## Mouse cerebral cortex proteome in 5xFAD and wild-type mice at 2, 5 and 8 months of age

Cortex was taken from 5xFAD transgenic mice and wild-type controls at three ages. 5xFAD mice express human amyloid precursor protein (APP695) and presenilin 1 carrying five familial Alzheimer's disease mutations in neurons, so they overproduce Aβ42, which builds up progressively as intraneuronal deposits and extracellular plaques. Tissue was lysed in guanidinium buffer, and the cleared soluble proteins were measured by label-free mass spectrometry.

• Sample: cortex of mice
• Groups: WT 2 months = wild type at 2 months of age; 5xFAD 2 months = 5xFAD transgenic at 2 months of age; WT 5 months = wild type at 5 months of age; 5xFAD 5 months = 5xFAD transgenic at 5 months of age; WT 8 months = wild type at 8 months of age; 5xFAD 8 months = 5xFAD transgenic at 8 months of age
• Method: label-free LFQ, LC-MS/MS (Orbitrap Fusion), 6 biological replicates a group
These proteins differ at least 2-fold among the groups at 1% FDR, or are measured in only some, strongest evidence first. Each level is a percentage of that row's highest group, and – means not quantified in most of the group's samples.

• Hapln2 – Hyaluronan and proteoglycan link protein 2 | WT 2 months = 16, 5xFAD 2 months = 21, WT 5 months = 69, 5xFAD 5 months = 47, WT 8 months = 88, 5xFAD 8 months = 100
• APP695mut | WT 2 months = –, 5xFAD 2 months = 56, WT 5 months = –, 5xFAD 5 months = 60, WT 8 months = 4, 5xFAD 8 months = 100
• Dpysl3 – Dihydropyrimidinase-related protein 3 | WT 2 months = 100, 5xFAD 2 months = 100, WT 5 months = 44, 5xFAD 5 months = 44, WT 8 months = 41, 5xFAD 8 months = 43
• Tubb2b – Tubulin beta-2B chain | WT 2 months = 100, 5xFAD 2 months = 83, WT 5 months = 38, 5xFAD 5 months = 44, WT 8 months = 37, 5xFAD 8 months = 35
• Dpysl5 – Dihydropyrimidinase-related protein 5 | WT 2 months = 100, 5xFAD 2 months = 98, WT 5 months = 51, 5xFAD 5 months = 47, WT 8 months = 47, 5xFAD 8 months = 48
• Apoe – Apolipoprotein E | WT 2 months = 46, 5xFAD 2 months = 50, WT 5 months = 44, 5xFAD 5 months = 57, WT 8 months = 49, 5xFAD 8 months = 100
• App – Amyloid-beta precursor protein | WT 2 months = 57, 5xFAD 2 months = 74, WT 5 months = 50, 5xFAD 5 months = 78, WT 8 months = 51, 5xFAD 8 months = 100
• Cacna1h – Voltage-dependent T-type calcium channel subunit alpha-1H | WT 2 months = 18, 5xFAD 2 months = 19, WT 5 months = 38, 5xFAD 5 months = 41, WT 8 months = 62, 5xFAD 8 months = 100
• Sv2c – Synaptic vesicle glycoprotein 2C | WT 2 months = 90, 5xFAD 2 months = 78, WT 5 months = 10, 5xFAD 5 months = 12, WT 8 months = 71, 5xFAD 8 months = 100
• Rabif – Guanine nucleotide exchange factor MSS4 | WT 2 months = 100, 5xFAD 2 months = 85, WT 5 months = 57, 5xFAD 5 months = 22, WT 8 months = 58, 5xFAD 8 months = 54
• Rras2 – Ras-related protein R-Ras2 | WT 2 months = 88, 5xFAD 2 months = 100, WT 5 months = 51, 5xFAD 5 months = 51, WT 8 months = 45, 5xFAD 8 months = 40
• Rlbp1 – Retinaldehyde-binding protein 1 | WT 2 months = 45, 5xFAD 2 months = 36, WT 5 months = 77, 5xFAD 5 months = 86, WT 8 months = 76, 5xFAD 8 months = 100
• Ube2d1 – Ubiquitin-conjugating enzyme E2 D1 | WT 2 months = 94, 5xFAD 2 months = 100, WT 5 months = 51, 5xFAD 5 months = 44, WT 8 months = 29, 5xFAD 8 months = 50
• Marcksl1 – MARCKS-related protein | WT 2 months = 83, 5xFAD 2 months = 100, WT 5 months = 36, 5xFAD 5 months = 45, WT 8 months = 31, 5xFAD 8 months = 41
• Khdrbs3 – KH domain-containing, RNA-binding, signal transduction-associated protein 3 | WT 2 months = 99, 5xFAD 2 months = 100, WT 5 months = 76, 5xFAD 5 months = 40, WT 8 months = 76, 5xFAD 8 months = 76
• Rimoc1 – RAB7A-interacting MON1-CCZ1 complex subunit 1 | WT 2 months = 53, 5xFAD 2 months = 42, WT 5 months = 60, 5xFAD 5 months = 100, WT 8 months = 85, 5xFAD 8 months = 82
• Rnf123 – E3 ubiquitin-protein ligase RNF123 | WT 2 months = 34, 5xFAD 2 months = 47, WT 5 months = 97, 5xFAD 5 months = 100, WT 8 months = 64, 5xFAD 8 months = 31
• Rbm25 – RNA-binding protein 25 | WT 2 months = 31, 5xFAD 2 months = 32, WT 5 months = 81, 5xFAD 5 months = 100, WT 8 months = 94, 5xFAD 8 months = 80
• Rras – Ras-related protein R-Ras | WT 2 months = 100, 5xFAD 2 months = 87, WT 5 months = 56, 5xFAD 5 months = 52, WT 8 months = 43, 5xFAD 8 months = 41
• Vezf1 – Vascular endothelial zinc finger 1 | WT 2 months = 45, 5xFAD 2 months = 48, WT 5 months = 94, 5xFAD 5 months = 90, WT 8 months = 96, 5xFAD 8 months = 100
• H2ac20/Hist2h2aa1 – Histone H2A type 2-C | WT 2 months = 15, 5xFAD 2 months = 31, WT 5 months = 22, 5xFAD 5 months = 18, WT 8 months = 100, 5xFAD 8 months = 31
• Ldah – Lipid droplet-associated hydrolase | WT 2 months = –, 5xFAD 2 months = 100, WT 5 months = –, 5xFAD 5 months = 97, WT 8 months = –, 5xFAD 8 months = 26
• Gfap – Glial fibrillary acidic protein | WT 2 months = 48, 5xFAD 2 months = 53, WT 5 months = 63, 5xFAD 5 months = 57, WT 8 months = 48, 5xFAD 8 months = 100
• Ptpmt1 – Phosphatidylglycerophosphatase and protein-tyrosine phosphatase 1 | WT 2 months = 24, 5xFAD 2 months = 58, WT 5 months = 100, 5xFAD 5 months = 73, WT 8 months = 80, 5xFAD 8 months = 34
• Ptp4a2 – Protein tyrosine phosphatase type IVA 2 | WT 2 months = 22, 5xFAD 2 months = 33, WT 5 months = 33, 5xFAD 5 months = 73, WT 8 months = 100, 5xFAD 8 months = –
• Trappc6b – Trafficking protein particle complex subunit 6B | WT 2 months = 47, 5xFAD 2 months = 63, WT 5 months = 100, 5xFAD 5 months = 86, WT 8 months = 88, 5xFAD 8 months = 72
• Wnk1 – Serine/threonine-protein kinase WNK1 | WT 2 months = 56, 5xFAD 2 months = 37, WT 5 months = 80, 5xFAD 5 months = 72, WT 8 months = 100, 5xFAD 8 months = 77
• Cd9 – CD9 antigen | WT 2 months = 55, 5xFAD 2 months = 47, WT 5 months = 73, 5xFAD 5 months = 77, WT 8 months = 94, 5xFAD 8 months = 100
• H2ax – Histone H2AX | WT 2 months = 24, 5xFAD 2 months = 65, WT 5 months = 100, 5xFAD 5 months = 78, WT 8 months = 85, 5xFAD 8 months = 30
• Ca14 – Carbonic anhydrase 14 | WT 2 months = 64, 5xFAD 2 months = 31, WT 5 months = 89, 5xFAD 5 months = 93, WT 8 months = 79, 5xFAD 8 months = 100
• Acox3 – Acyl-coenzyme A oxidase | WT 2 months = 38, 5xFAD 2 months = 51, WT 5 months = 82, 5xFAD 5 months = 83, WT 8 months = 100, 5xFAD 8 months = 86
• Dagla – Diacylglycerol lipase-alpha | WT 2 months = 100, 5xFAD 2 months = 93, WT 5 months = 59, 5xFAD 5 months = 50, WT 8 months = 66, 5xFAD 8 months = 69
• Serpinb9 – Leukocyte elastase inhibitor | WT 2 months = 35, 5xFAD 2 months = 43, WT 5 months = 100, 5xFAD 5 months = 53, WT 8 months = 49, 5xFAD 8 months = 39
• Rexo2 – Oligoribonuclease, mitochondrial | WT 2 months = 55, 5xFAD 2 months = 50, WT 5 months = 39, 5xFAD 5 months = 29, WT 8 months = 65, 5xFAD 8 months = 100
• Rpl9 – Large ribosomal subunit protein uL6 | WT 2 months = 78, 5xFAD 2 months = 100, WT 5 months = 69, 5xFAD 5 months = 71, WT 8 months = 62, 5xFAD 8 months = 47
• Anln – Anillin | WT 2 months = 49, 5xFAD 2 months = 46, WT 5 months = 85, 5xFAD 5 months = 80, WT 8 months = 81, 5xFAD 8 months = 100
• Scg3 – Secretogranin-3 | WT 2 months = 65, 5xFAD 2 months = 49, WT 5 months = 90, 5xFAD 5 months = 90, WT 8 months = 98, 5xFAD 8 months = 100
• Tomm20 – Mitochondrial import receptor subunit TOM20 homolog | WT 2 months = 44, 5xFAD 2 months = 60, WT 5 months = 82, 5xFAD 5 months = 72, WT 8 months = 100, 5xFAD 8 months = 74
• Micos13 – MICOS complex subunit MIC13 | WT 2 months = 48, 5xFAD 2 months = 74, WT 5 months = 84, 5xFAD 5 months = 85, WT 8 months = 100, 5xFAD 8 months = 72
• Mllt11 – Protein AF1q | WT 2 months = 100, 5xFAD 2 months = 99, WT 5 months = 38, 5xFAD 5 months = 46, WT 8 months = 80, 5xFAD 8 months = 82
• Capns1 – Calpain small subunit 1 | WT 2 months = 49, 5xFAD 2 months = 65, WT 5 months = 100, 5xFAD 5 months = 81, WT 8 months = 98, 5xFAD 8 months = 73
• Ighg2c – Ig gamma-2A chain C region secreted form | WT 2 months = 40, 5xFAD 2 months = 52, WT 5 months = 81, 5xFAD 5 months = 54, WT 8 months = 85, 5xFAD 8 months = 100
• Slc33a1 – Acetyl-coenzyme A transporter 1 | WT 2 months = –, 5xFAD 2 months = 32, WT 5 months = 56, 5xFAD 5 months = 100, WT 8 months = –, 5xFAD 8 months = –
• Rpgr – X-linked retinitis pigmentosa GTPase regulator | WT 2 months = 48, 5xFAD 2 months = 29, WT 5 months = 100, 5xFAD 5 months = 80, WT 8 months = 89, 5xFAD 8 months = 46
• Dad1 – Dolichyl-diphosphooligosaccharide--protein glycosyltransferase subunit DAD1 | WT 2 months = 54, 5xFAD 2 months = 100, WT 5 months = 47, 5xFAD 5 months = 41, WT 8 months = 49, 5xFAD 8 months = 42
• Mobp – Myelin-associated oligodendrocyte basic protein | WT 2 months = 54, 5xFAD 2 months = 45, WT 5 months = 63, 5xFAD 5 months = 80, WT 8 months = 100, 5xFAD 8 months = 96
• Hdhd3 – Haloacid dehalogenase-like hydrolase domain-containing protein 3 | WT 2 months = 41, 5xFAD 2 months = 47, WT 5 months = 100, 5xFAD 5 months = 87, WT 8 months = 62, 5xFAD 8 months = 94
• Cert1 – Ceramide transfer protein | WT 2 months = 38, 5xFAD 2 months = 44, WT 5 months = 54, 5xFAD 5 months = 58, WT 8 months = 100, 5xFAD 8 months = –
• Ighg2b – Immunoglobulin heavy constant gamma 2B | WT 2 months = 43, 5xFAD 2 months = 41, WT 5 months = 58, 5xFAD 5 months = 44, WT 8 months = 66, 5xFAD 8 months = 100
• Dgkq – Diacylglycerol kinase theta | WT 2 months = 65, 5xFAD 2 months = 100, WT 5 months = 66, 5xFAD 5 months = 57, WT 8 months = 77, 5xFAD 8 months = 40
• Lrrc40 – Leucine-rich repeat-containing protein 40 | WT 2 months = 65, 5xFAD 2 months = 48, WT 5 months = 100, 5xFAD 5 months = 85, WT 8 months = 96, 5xFAD 8 months = 91
• Smpdl3b – Acid sphingomyelinase-like phosphodiesterase 3b | WT 2 months = 52, 5xFAD 2 months = 47, WT 5 months = 73, 5xFAD 5 months = 84, WT 8 months = 74, 5xFAD 8 months = 100
• Lrp1b – Low-density lipoprotein receptor-related protein 1B | WT 2 months = 73, 5xFAD 2 months = 100, WT 5 months = 38, 5xFAD 5 months = 32, WT 8 months = 59, 5xFAD 8 months = 79
• Vps33a – Vacuolar protein sorting-associated protein 33A | WT 2 months = 85, 5xFAD 2 months = 100, WT 5 months = 74, 5xFAD 5 months = 70, WT 8 months = 59, 5xFAD 8 months = 49
• Htra1 – Serine protease HTRA1 | WT 2 months = 49, 5xFAD 2 months = 57, WT 5 months = 40, 5xFAD 5 months = –, WT 8 months = 51, 5xFAD 8 months = 100
• Rgs12 – Regulator of G-protein signaling 12 | WT 2 months = 35, 5xFAD 2 months = 50, WT 5 months = 56, 5xFAD 5 months = 100, WT 8 months = 72, 5xFAD 8 months = 44
• Tsc2 – Tuberin | WT 2 months = 52, 5xFAD 2 months = 48, WT 5 months = 100, 5xFAD 5 months = 88, WT 8 months = 94, 5xFAD 8 months = 83
• Timm29 – Mitochondrial import inner membrane translocase subunit Tim29 | WT 2 months = 60, 5xFAD 2 months = 100, WT 5 months = 55, 5xFAD 5 months = 48, WT 8 months = 35, 5xFAD 8 months = 35
• Ddi2 – Protein DDI1 homolog 2 | WT 2 months = 100, 5xFAD 2 months = 81, WT 5 months = 67, 5xFAD 5 months = 48, WT 8 months = 71, 5xFAD 8 months = 81
• Agap1 – Arf-GAP with GTPase, ANK repeat and PH domain-containing protein 1 | WT 2 months = 49, 5xFAD 2 months = 52, WT 5 months = 100, 5xFAD 5 months = 78, WT 8 months = 87, 5xFAD 8 months = 99
• Prkab1 – 5'-AMP-activated protein kinase subunit beta-1 | WT 2 months = 48, 5xFAD 2 months = 39, WT 5 months = 59, 5xFAD 5 months = 45, WT 8 months = 100, 5xFAD 8 months = 73
• Rabgap1l – Rab GTPase-activating protein 1-like | WT 2 months = 42, 5xFAD 2 months = 44, WT 5 months = 86, 5xFAD 5 months = 100, WT 8 months = 77, 5xFAD 8 months = 73
• Rps9 – Small ribosomal subunit protein uS4 | WT 2 months = 48, 5xFAD 2 months = 100, WT 5 months = 56, 5xFAD 5 months = 55, WT 8 months = 80, 5xFAD 8 months = 37
• Sypl1 – Synaptophysin-like protein 1 | WT 2 months = 37, 5xFAD 2 months = 45, WT 5 months = 94, 5xFAD 5 months = 100, WT 8 months = 53, 5xFAD 8 months = 81
• Ppp1r12b – Protein phosphatase 1 regulatory subunit 12B | WT 2 months = 57, 5xFAD 2 months = 49, WT 5 months = 78, 5xFAD 5 months = 85, WT 8 months = 100, 5xFAD 8 months = 79
• Usp39 – Ubiquitin carboxyl-terminal hydrolase 39 | WT 2 months = 48, 5xFAD 2 months = 52, WT 5 months = 80, 5xFAD 5 months = 86, WT 8 months = 100, 5xFAD 8 months = 66
• Eif2s2 – Eukaryotic translation initiation factor 2 subunit 2 | WT 2 months = 73, 5xFAD 2 months = 100, WT 5 months = 79, 5xFAD 5 months = 74, WT 8 months = 58, 5xFAD 8 months = 42
• Rnf7 – RING-box protein 2 | WT 2 months = 100, 5xFAD 2 months = 96, WT 5 months = 43, 5xFAD 5 months = 53, WT 8 months = 62, 5xFAD 8 months = 67
• Lama5 – Laminin subunit alpha-5 | WT 2 months = 62, 5xFAD 2 months = 45, WT 5 months = 81, 5xFAD 5 months = 84, WT 8 months = 100, 5xFAD 8 months = 96
• Lrrtm1 – Leucine-rich repeat transmembrane neuronal protein 1 | WT 2 months = 100, 5xFAD 2 months = 97, WT 5 months = 60, 5xFAD 5 months = 61, WT 8 months = 54, 5xFAD 8 months = 44
• Dusp15 – Dual specificity protein phosphatase 15 | WT 2 months = 47, 5xFAD 2 months = 48, WT 5 months = 77, 5xFAD 5 months = 60, WT 8 months = 100, 5xFAD 8 months = 98
• Fn3k – Fructosamine-3-kinase | WT 2 months = 43, 5xFAD 2 months = 100, WT 5 months = 76, 5xFAD 5 months = 75, WT 8 months = 89, 5xFAD 8 months = 72
• Cpt2 – Carnitine O-palmitoyltransferase 2, mitochondrial | WT 2 months = 68, 5xFAD 2 months = 47, WT 5 months = 82, 5xFAD 5 months = 62, WT 8 months = 81, 5xFAD 8 months = 100
• Ube2h – Ubiquitin-conjugating enzyme E2 H | WT 2 months = 70, 5xFAD 2 months = 100, WT 5 months = 65, 5xFAD 5 months = 63, WT 8 months = 47, 5xFAD 8 months = 57
• Emc2 – ER membrane protein complex subunit 2 | WT 2 months = 89, 5xFAD 2 months = 100, WT 5 months = 77, 5xFAD 5 months = 46, WT 8 months = 77, 5xFAD 8 months = 68
• Tyro3 – Tyrosine-protein kinase receptor TYRO3 | WT 2 months = 67, 5xFAD 2 months = 46, WT 5 months = 94, 5xFAD 5 months = 68, WT 8 months = 89, 5xFAD 8 months = 100
• Dpm1 – Dolichol-phosphate mannosyltransferase subunit 1 | WT 2 months = 46, 5xFAD 2 months = 74, WT 5 months = 100, 5xFAD 5 months = 78, WT 8 months = 96, 5xFAD 8 months = 58
• Snapin – SNARE-associated protein Snapin | WT 2 months = 50, 5xFAD 2 months = 55, WT 5 months = 66, 5xFAD 5 months = 59, WT 8 months = 100, 5xFAD 8 months = 87
• Nwd2 – NACHT and WD repeat domain-containing protein 2 | WT 2 months = 100, 5xFAD 2 months = 82, WT 5 months = 63, 5xFAD 5 months = 57, WT 8 months = 58, 5xFAD 8 months = 46
• Flii – Protein flightless-1 homolog | WT 2 months = 48, 5xFAD 2 months = 58, WT 5 months = 77, 5xFAD 5 months = 93, WT 8 months = 100, 5xFAD 8 months = 69
• Angel2 – Protein angel homolog 2 | WT 2 months = 48, 5xFAD 2 months = 74, WT 5 months = 95, 5xFAD 5 months = 78, WT 8 months = 82, 5xFAD 8 months = 100
• Slc25a23 – Mitochondrial adenyl nucleotide antiporter SLC25A23 | WT 2 months = 49, 5xFAD 2 months = 100, WT 5 months = 87, 5xFAD 5 months = 75, WT 8 months = 80, 5xFAD 8 months = 64

Peptides specific to the mutant human APP695 transgene are seen in the transgenic groups. App, apolipoprotein E and the astrocyte marker Gfap are highest in 8-month 5xFAD cortex, consistent with growing amyloid load and a glial response. Developmentally regulated neuronal proteins such as Dpysl3, Dpysl5, Tubb2b and Marcksl1 are highest at 2 months in both genotypes, which reflects age rather than genotype.